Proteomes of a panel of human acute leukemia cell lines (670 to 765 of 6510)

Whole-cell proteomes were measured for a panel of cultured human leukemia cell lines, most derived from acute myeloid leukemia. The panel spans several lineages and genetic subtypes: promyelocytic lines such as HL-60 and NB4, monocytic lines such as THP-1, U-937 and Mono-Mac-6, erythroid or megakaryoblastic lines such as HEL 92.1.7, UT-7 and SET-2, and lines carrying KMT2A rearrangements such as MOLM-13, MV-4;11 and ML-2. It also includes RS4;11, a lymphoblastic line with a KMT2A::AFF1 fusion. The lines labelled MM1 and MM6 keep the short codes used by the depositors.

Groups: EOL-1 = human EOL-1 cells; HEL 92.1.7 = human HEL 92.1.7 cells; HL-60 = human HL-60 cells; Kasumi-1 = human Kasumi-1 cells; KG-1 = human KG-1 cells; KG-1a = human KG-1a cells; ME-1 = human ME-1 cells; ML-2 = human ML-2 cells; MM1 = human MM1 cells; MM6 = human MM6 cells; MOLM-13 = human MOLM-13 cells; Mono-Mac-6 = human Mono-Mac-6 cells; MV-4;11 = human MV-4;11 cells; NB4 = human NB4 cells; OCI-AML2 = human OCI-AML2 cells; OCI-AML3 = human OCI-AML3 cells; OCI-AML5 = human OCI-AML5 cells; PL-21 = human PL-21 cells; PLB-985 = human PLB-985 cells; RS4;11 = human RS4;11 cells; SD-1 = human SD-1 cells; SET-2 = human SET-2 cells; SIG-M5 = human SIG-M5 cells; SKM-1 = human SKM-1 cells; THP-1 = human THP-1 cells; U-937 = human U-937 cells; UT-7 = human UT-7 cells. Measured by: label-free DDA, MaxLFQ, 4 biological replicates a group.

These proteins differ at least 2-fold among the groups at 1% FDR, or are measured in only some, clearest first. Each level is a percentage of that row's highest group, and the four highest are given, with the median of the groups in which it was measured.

{"gene": "RETSAT", "accession": "Q6NUM9", "protein": "All-trans-retinol 13,14-reductase", "levels": "SKM-1 (100), MOLM-13 (97), SD-1 (89), MM1 (77), median of 27 (51)"}
{"gene": "USP8", "accession": "P40818", "protein": "Ubiquitin carboxyl-terminal hydrolase 8", "levels": "U-937 (100), UT-7 (64), ML-2 (62), Mono-Mac-6 (57), median of 27 (39)"}
{"gene": "PEPD", "accession": "P12955", "protein": "Xaa-Pro dipeptidase", "levels": "SET-2 (100), KG-1a (86), HEL 92.1.7 (75), UT-7 (59), median of 27 (26)"}
{"gene": "TRPS1", "accession": "Q9UHF7", "protein": "Zinc finger transcription factor Trps1", "levels": "KG-1 (100), KG-1a (13), Mono-Mac-6 (3), EOL-1 (3), median of 11 (1)"}
{"gene": "LYN", "accession": "P07948", "protein": "Tyrosine-protein kinase Lyn", "levels": "KG-1 (100), MOLM-13 (55), KG-1a (53), OCI-AML5 (47), median of 27 (27)"}
{"gene": "CD48", "accession": "P09326", "protein": "CD48 antigen", "levels": "SD-1 (100), PL-21 (31), OCI-AML5 (21), RS4;11 (12), median of 8 (9)"}
{"gene": "SPECC1", "accession": "Q5M775", "protein": "Cytospin-B", "levels": "OCI-AML5 (100), OCI-AML2 (82), SKM-1 (54), THP-1 (54), median of 26 (21)"}
{"gene": "TOR4A", "accession": "Q9NXH8", "protein": "Torsin-4A", "levels": "ML-2 (100), Kasumi-1 (68), MM1 (57), UT-7 (50), median of 26 (30)"}
{"gene": "GHDC", "accession": "Q8N2G8", "protein": "GH3 domain-containing protein", "levels": "MM1 (100), HL-60 (60), SKM-1 (55), OCI-AML2 (53), median of 27 (27)"}
{"gene": "ACADSB", "accession": "P45954", "protein": "Short/branched chain specific acyl-CoA dehydrogenase, mitochondrial", "levels": "KG-1a (100), MV-4;11 (83), ME-1 (82), HL-60 (81), median of 27 (52)"}
{"gene": "CSRP1", "accession": "P21291", "protein": "Cysteine and glycine-rich protein 1", "levels": "U-937 (100), SET-2 (98), Kasumi-1 (84), HEL 92.1.7 (83), median of 27 (63)"}
{"gene": "LSS", "accession": "P48449", "protein": "Lanosterol synthase", "levels": "SET-2 (100), MOLM-13 (42), HL-60 (40), MV-4;11 (32), median of 27 (20)"}
{"gene": "TRAF3IP3", "accession": "Q9Y228", "protein": "TRAF3-interacting JNK-activating modulator", "levels": "OCI-AML2 (100), OCI-AML3 (75), MV-4;11 (67), MOLM-13 (61), median of 25 (32)"}
{"gene": "CHD7", "accession": "Q9P2D1", "protein": "Chromodomain-helicase-DNA-binding protein 7", "levels": "HEL 92.1.7 (100), RS4;11 (89), OCI-AML5 (83), SET-2 (55), median of 27 (30)"}
{"gene": "PLCB2", "accession": "Q00722", "protein": "1-phosphatidylinositol 4,5-bisphosphate phosphodiesterase beta-2", "levels": "SKM-1 (100), ME-1 (57), SET-2 (54), KG-1 (48), median of 27 (28)"}
{"gene": "UCHL1", "accession": "P09936", "protein": "Ubiquitin carboxyl-terminal hydrolase isozyme L1", "levels": "SKM-1 (100), SIG-M5 (70), MM6 (41), Mono-Mac-6 (40), median of 8 (10)"}
{"gene": "ENG", "accession": "P17813", "protein": "Endoglin", "levels": "ME-1 (100), U-937 (96), SKM-1 (94), SET-2 (87), median of 24 (27)"}
{"gene": "TMEM205", "accession": "Q6UW68", "protein": "Transmembrane protein 205", "levels": "MM1 (100), ML-2 (70), MOLM-13 (60), HL-60 (47), median of 26 (18)"}
{"gene": "FCGRT", "accession": "P55899", "protein": "IgG receptor FcRn large subunit p51", "levels": "Kasumi-1 (100), MM1 (82), ML-2 (77), OCI-AML3 (71), median of 20 (27)"}
{"gene": "REXO2", "accession": "Q9Y3B8", "protein": "Oligoribonuclease, mitochondrial", "levels": "SET-2 (100), KG-1a (96), HEL 92.1.7 (87), ME-1 (82), median of 27 (27)"}
{"gene": "CAMK1", "accession": "Q14012", "protein": "Calcium/calmodulin-dependent protein kinase type 1", "levels": "MM1 (100), PLB-985 (88), OCI-AML2 (82), Mono-Mac-6 (81), median of 21 (33)"}
{"gene": "ATP6V0A1", "accession": "Q93050", "protein": "V-type proton ATPase 116 kDa subunit a 1", "levels": "PL-21 (100), Mono-Mac-6 (91), THP-1 (85), OCI-AML5 (83), median of 26 (42)"}
{"gene": "DENND10/DENND10P1", "accession": "Q8TCE6", "protein": "DENN domain-containing protein 10", "levels": "EOL-1 (100), SET-2 (86), MV-4;11 (77), MM1 (68), median of 26 (35)"}
{"gene": "MPDU1", "accession": "O75352", "protein": "Mannose-P-dolichol utilization defect 1 protein", "levels": "SET-2 (100), ME-1 (43), EOL-1 (32), HEL 92.1.7 (32), median of 26 (18)"}
{"gene": "DHCR24", "accession": "Q15392", "protein": "Delta(24)-sterol reductase", "levels": "KG-1 (100), HEL 92.1.7 (87), SET-2 (72), HL-60 (72), median of 27 (48)"}
{"gene": "HAUS6", "accession": "Q7Z4H7", "protein": "HAUS augmin-like complex subunit 6", "levels": "UT-7 (100), HEL 92.1.7 (75), NB4 (47), KG-1 (43), median of 27 (24)"}
{"gene": "GLB1", "accession": "P16278", "protein": "Beta-galactosidase", "levels": "MM1 (100), Mono-Mac-6 (82), U-937 (82), THP-1 (60), median of 27 (33)"}
{"gene": "BDH1", "accession": "Q02338", "protein": "D-beta-hydroxybutyrate dehydrogenase, mitochondrial", "levels": "HL-60 (100), ME-1 (74), OCI-AML2 (60), EOL-1 (59), median of 26 (29)"}
{"gene": "HMGN1", "accession": "P05114", "protein": "Non-histone chromosomal protein HMG-14", "levels": "SET-2 (100), Mono-Mac-6 (61), U-937 (42), PLB-985 (38), median of 27 (26)"}
{"gene": "GGT1", "accession": "P19440", "protein": "Glutathione hydrolase 1 proenzyme", "levels": "HL-60 (100), MM1 (93), OCI-AML2 (70), OCI-AML3 (56), median of 21 (36)"}
{"gene": "APLP2", "accession": "Q06481", "protein": "Amyloid beta precursor like protein 2", "levels": "ME-1 (100), MM1 (78), MM6 (78), OCI-AML5 (75), median of 27 (40)"}
{"gene": "DPP7", "accession": "Q9UHL4", "protein": "Dipeptidyl peptidase 2", "levels": "MM1 (100), HL-60 (67), ML-2 (53), MV-4;11 (42), median of 27 (24)"}
{"gene": "CIP2A", "accession": "Q8TCG1", "protein": "Protein CIP2A", "levels": "THP-1 (100), HEL 92.1.7 (88), U-937 (67), SIG-M5 (66), median of 27 (48)"}
{"gene": "DUSP3", "accession": "P51452", "protein": "Dual specificity protein phosphatase 3", "levels": "EOL-1 (100), KG-1a (81), MV-4;11 (67), MM1 (61), median of 26 (35)"}
{"gene": "LGALS3", "accession": "P17931", "protein": "Galectin-3", "levels": "ML-2 (100), SD-1 (76), U-937 (74), MOLM-13 (53), median of 17 (36)"}
{"gene": "ABI1", "accession": "Q8IZP0", "protein": "Abl interactor 1", "levels": "RS4;11 (100), ME-1 (60), SET-2 (51), OCI-AML3 (51), median of 27 (36)"}
{"gene": "SLC2A1", "accession": "P11166", "protein": "Solute carrier family 2, facilitated glucose transporter member 1", "levels": "HEL 92.1.7 (100), SET-2 (96), THP-1 (63), UT-7 (46), median of 27 (18)"}
{"gene": "SKIC3", "accession": "Q6PGP7", "protein": "Superkiller complex protein 3", "levels": "ME-1 (100), MM1 (85), ML-2 (79), THP-1 (70), median of 27 (53)"}
{"gene": "TPMT", "accession": "P51580", "protein": "Thiopurine S-methyltransferase", "levels": "UT-7 (100), SET-2 (97), MOLM-13 (81), Mono-Mac-6 (75), median of 27 (38)"}
{"gene": "GCA", "accession": "P28676", "protein": "Grancalcin", "levels": "SKM-1 (100), PLB-985 (62), ME-1 (56), SET-2 (43), median of 27 (23)"}
{"gene": "CCDC9", "accession": "Q9Y3X0", "protein": "Coiled-coil domain-containing protein 9", "levels": "NB4 (100), SET-2 (51), RS4;11 (49), MV-4;11 (44), median of 27 (24)"}
{"gene": "HPGD", "accession": "P15428", "protein": "15-hydroxyprostaglandin dehydrogenase [NAD(+)]", "levels": "UT-7 (100), HEL 92.1.7 (57), SET-2 (55), RS4;11 (<1), median of 5 (55)"}
{"gene": "FCHO1", "accession": "O14526", "protein": "F-BAR domain only protein 1", "levels": "EOL-1 (100), MOLM-13 (65), MV-4;11 (58), RS4;11 (56), median of 23 (16)"}
{"gene": "RASSF2", "accession": "P50749", "protein": "Ras association domain-containing protein 2", "levels": "PL-21 (100), SIG-M5 (81), OCI-AML2 (77), NB4 (70), median of 27 (54)"}
{"gene": "ANKRD27", "accession": "Q96NW4", "protein": "Ankyrin repeat domain-containing protein 27", "levels": "UT-7 (100), U-937 (66), KG-1 (61), SET-2 (57), median of 27 (29)"}
{"gene": "TCF12", "accession": "Q99081", "protein": "Transcription factor 12", "levels": "RS4;11 (100), SET-2 (89), HEL 92.1.7 (79), U-937 (63), median of 27 (18)"}
{"gene": "PRCP", "accession": "P42785", "protein": "Lysosomal Pro-X carboxypeptidase", "levels": "NB4 (100), MOLM-13 (93), SET-2 (78), MM1 (66), median of 27 (36)"}
{"gene": "SLC38A10", "accession": "Q9HBR0", "protein": "Solute carrier family 38 member 10", "levels": "HL-60 (100), MM1 (85), Kasumi-1 (83), ML-2 (80), median of 26 (37)"}
{"gene": "P3H1", "accession": "Q32P28", "protein": "Prolyl 3-hydroxylase 1", "levels": "THP-1 (100), U-937 (57), Mono-Mac-6 (47), HL-60 (47), median of 27 (23)"}
{"gene": "IKBKB", "accession": "O14920", "protein": "Inhibitor of nuclear factor kappa-B kinase subunit beta", "levels": "KG-1 (100), MOLM-13 (90), PL-21 (82), MM1 (75), median of 27 (49)"}
{"gene": "LAT2", "accession": "Q9GZY6", "protein": "Linker for activation of T-cells family member 2", "levels": "OCI-AML2 (100), ML-2 (86), RS4;11 (75), HL-60 (66), median of 24 (40)"}
{"gene": "MAP1A", "accession": "P78559", "protein": "Microtubule-associated protein 1A", "levels": "RS4;11 (100), SET-2 (40), HEL 92.1.7 (13), EOL-1 (9), median of 11 (5)"}
{"gene": "UNC13D", "accession": "Q70J99", "protein": "Protein unc-13 homolog D", "levels": "Mono-Mac-6 (100), MM6 (82), OCI-AML3 (73), ME-1 (66), median of 27 (41)"}
{"gene": "PXK", "accession": "Q7Z7A4", "protein": "PX domain-containing protein kinase-like protein", "levels": "EOL-1 (100), PLB-985 (97), U-937 (83), NB4 (76), median of 27 (42)"}
{"gene": "GLA", "accession": "P06280", "protein": "Alpha-galactosidase A", "levels": "MM1 (100), SIG-M5 (65), OCI-AML5 (65), Mono-Mac-6 (57), median of 27 (39)"}
{"gene": "OS9", "accession": "Q13438", "protein": "Protein OS-9", "levels": "HL-60 (100), THP-1 (48), Mono-Mac-6 (47), MM6 (45), median of 27 (25)"}
{"gene": "UQCRH", "accession": "P07919", "protein": "Cytochrome b-c1 complex subunit 6, mitochondrial", "levels": "MOLM-13 (100), HL-60 (91), SKM-1 (86), OCI-AML2 (86), median of 27 (65)"}
{"gene": "PDXK", "accession": "O00764", "protein": "Pyridoxal kinase", "levels": "SET-2 (100), SKM-1 (69), Mono-Mac-6 (64), UT-7 (60), median of 27 (37)"}
{"gene": "EML2", "accession": "O95834", "protein": "Echinoderm microtubule-associated protein-like 2", "levels": "MV-4;11 (100), MM1 (65), MOLM-13 (63), UT-7 (59), median of 27 (34)"}
{"gene": "PRKCSH", "accession": "P14314", "protein": "Glucosidase 2 subunit beta", "levels": "UT-7 (100), HL-60 (34), Mono-Mac-6 (26), THP-1 (25), median of 27 (17)"}
{"gene": "EPB41", "accession": "P11171", "protein": "Protein 4.1", "levels": "HEL 92.1.7 (100), RS4;11 (59), UT-7 (57), ME-1 (54), median of 27 (25)"}
{"gene": "DNPH1", "accession": "O43598", "protein": "5-hydroxymethyl-dUMP N-hydrolase", "levels": "ME-1 (100), OCI-AML2 (89), MM1 (78), OCI-AML3 (66), median of 26 (43)"}
{"gene": "TANC1", "accession": "Q9C0D5", "protein": "Protein TANC1", "levels": "SET-2 (100), UT-7 (30), HEL 92.1.7 (19), ML-2 (12), median of 14 (2)"}
{"gene": "FNDC3B", "accession": "Q53EP0", "protein": "Fibronectin type III domain-containing protein 3B", "levels": "U-937 (100), HL-60 (67), THP-1 (62), PLB-985 (43), median of 26 (27)"}
{"gene": "LNPEP", "accession": "Q9UIQ6", "protein": "Leucyl-cystinyl aminopeptidase", "levels": "ME-1 (100), MV-4;11 (91), EOL-1 (74), OCI-AML3 (67), median of 27 (52)"}
{"gene": "HEBP2", "accession": "Q9Y5Z4", "protein": "Heme-binding protein 2", "levels": "SIG-M5 (100), OCI-AML2 (90), EOL-1 (86), PL-21 (75), median of 27 (44)"}
{"gene": "PADI4", "accession": "Q9UM07", "protein": "Protein-arginine deiminase type-4", "levels": "SKM-1 (100), ME-1 (9), KG-1 (<1), EOL-1 (<1), median of 5 (<1)"}
{"gene": "PICALM", "accession": "Q13492", "protein": "Phosphatidylinositol-binding clathrin assembly protein", "levels": "HEL 92.1.7 (100), SET-2 (83), UT-7 (48), KG-1a (33), median of 27 (22)"}
{"gene": "NPM3", "accession": "O75607", "protein": "Nucleoplasmin-3", "levels": "PLB-985 (100), HL-60 (88), U-937 (82), Kasumi-1 (80), median of 27 (29)"}
{"gene": "STEAP3", "accession": "Q658P3", "protein": "Metalloreductase STEAP3", "levels": "U-937 (100), SKM-1 (92), ML-2 (74), PLB-985 (48), median of 24 (29)"}
{"gene": "SEC11C", "accession": "Q9BY50", "protein": "Signal peptidase complex catalytic subunit SEC11C", "levels": "HL-60 (100), SD-1 (82), MM1 (57), MV-4;11 (54), median of 25 (27)"}
{"gene": "DACH1", "accession": "Q9UI36", "protein": "Dachshund homolog 1", "levels": "OCI-AML2 (100), MOLM-13 (98), THP-1 (70), HL-60 (26), median of 13 (19)"}
{"gene": "SUN2", "accession": "Q9UH99", "protein": "SUN domain-containing protein 2", "levels": "OCI-AML2 (100), MV-4;11 (87), OCI-AML5 (77), OCI-AML3 (72), median of 27 (40)"}
{"gene": "FKBP4", "accession": "Q02790", "protein": "Peptidyl-prolyl cis-trans isomerase FKBP4", "levels": "Kasumi-1 (100), KG-1 (94), KG-1a (92), SIG-M5 (61), median of 27 (42)"}
{"gene": "NARS2", "accession": "Q96I59", "protein": "Asparaginyl-tRNA synthetase", "levels": "ME-1 (100), HL-60 (81), RS4;11 (62), SET-2 (43), median of 27 (27)"}
{"gene": "PPT1", "accession": "P50897", "protein": "Palmitoyl-protein thioesterase 1", "levels": "THP-1 (100), U-937 (33), OCI-AML5 (31), SET-2 (29), median of 27 (18)"}
{"gene": "PPOX", "accession": "P50336", "protein": "Protoporphyrinogen oxidase", "levels": "HEL 92.1.7 (100), SET-2 (75), SKM-1 (47), OCI-AML3 (45), median of 27 (23)"}
{"gene": "NCEH1", "accession": "Q6PIU2", "protein": "Neutral cholesterol ester hydrolase 1", "levels": "MM1 (100), HL-60 (61), Mono-Mac-6 (42), ML-2 (41), median of 27 (24)"}
{"gene": "PSME2", "accession": "Q9UL46", "protein": "Proteasome activator complex subunit 2", "levels": "SD-1 (100), MM1 (50), SET-2 (45), RS4;11 (39), median of 27 (26)"}
{"gene": "AKR7A2", "accession": "O43488", "protein": "Aflatoxin B1 aldehyde reductase member 2", "levels": "MM1 (100), EOL-1 (75), THP-1 (62), MOLM-13 (61), median of 27 (33)"}
{"gene": "SWAP70", "accession": "Q9UH65", "protein": "Switch-associated protein 70", "levels": "ML-2 (100), PL-21 (65), OCI-AML5 (58), SD-1 (43), median of 27 (24)"}
{"gene": "RASGRP2", "accession": "Q7LDG7", "protein": "RAS guanyl-releasing protein 2", "levels": "KG-1a (100), SIG-M5 (66), OCI-AML2 (58), KG-1 (49), median of 27 (30)"}
{"gene": "RAB3D", "accession": "O95716", "protein": "Ras-related protein Rab-3D", "levels": "Mono-Mac-6 (100), MM1 (86), MV-4;11 (73), EOL-1 (73), median of 20 (27)"}
{"gene": "TRAPPC10", "accession": "P48553", "protein": "Trafficking protein particle complex subunit 10", "levels": "SET-2 (100), OCI-AML3 (39), ML-2 (33), EOL-1 (33), median of 26 (17)"}
{"gene": "DHRS4", "accession": "Q9BTZ2", "protein": "Dehydrogenase/reductase SDR family member 4", "levels": "RS4;11 (100), SD-1 (65), ML-2 (55), Kasumi-1 (52), median of 25 (22)"}
{"gene": "SNX9", "accession": "Q9Y5X1", "protein": "Sorting nexin-9", "levels": "UT-7 (100), HEL 92.1.7 (51), SKM-1 (51), KG-1 (41), median of 20 (18)"}
{"gene": "GGH", "accession": "Q92820", "protein": "Gamma-glutamyl hydrolase", "levels": "MM1 (100), MOLM-13 (83), RS4;11 (66), KG-1 (66), median of 26 (32)"}
{"gene": "HMBS", "accession": "P08397", "protein": "Porphobilinogen deaminase", "levels": "HEL 92.1.7 (100), SET-2 (58), OCI-AML3 (41), SKM-1 (35), median of 27 (25)"}
{"gene": "NDUFS5", "accession": "O43920", "protein": "NADH dehydrogenase [ubiquinone] iron-sulfur protein 5", "levels": "MOLM-13 (100), EOL-1 (94), OCI-AML3 (85), HL-60 (83), median of 27 (52)"}
{"gene": "SPART", "accession": "Q8N0X7", "protein": "Spartin", "levels": "SIG-M5 (100), OCI-AML5 (92), PLB-985 (88), U-937 (88), median of 27 (53)"}
{"gene": "CDK4", "accession": "P11802", "protein": "Cyclin-dependent kinase 4", "levels": "MM1 (100), MM6 (83), Mono-Mac-6 (72), ML-2 (41), median of 27 (22)"}
{"gene": "FAR1", "accession": "Q8WVX9", "protein": "Fatty acyl-CoA reductase 1", "levels": "HL-60 (100), MOLM-13 (59), MV-4;11 (58), PLB-985 (50), median of 27 (24)"}
{"gene": "GBE1", "accession": "Q04446", "protein": "1,4-alpha-glucan-branching enzyme", "levels": "MOLM-13 (100), NB4 (75), Kasumi-1 (68), THP-1 (67), median of 27 (29)"}
{"gene": "ACOX1", "accession": "Q15067", "protein": "Peroxisomal acyl-coenzyme A oxidase 1", "levels": "Kasumi-1 (100), HL-60 (71), Mono-Mac-6 (66), MM6 (57), median of 27 (36)"}
{"gene": "OSBPL5", "accession": "Q9H0X9", "protein": "Oxysterol-binding protein-related protein 5", "levels": "OCI-AML3 (100), ML-2 (27), NB4 (23), SKM-1 (20), median of 21 (11)"}
{"gene": "NBEAL2", "accession": "Q6ZNJ1", "protein": "Neurobeachin-like protein 2", "levels": "SKM-1 (100), HEL 92.1.7 (54), THP-1 (49), U-937 (48), median of 27 (27)"}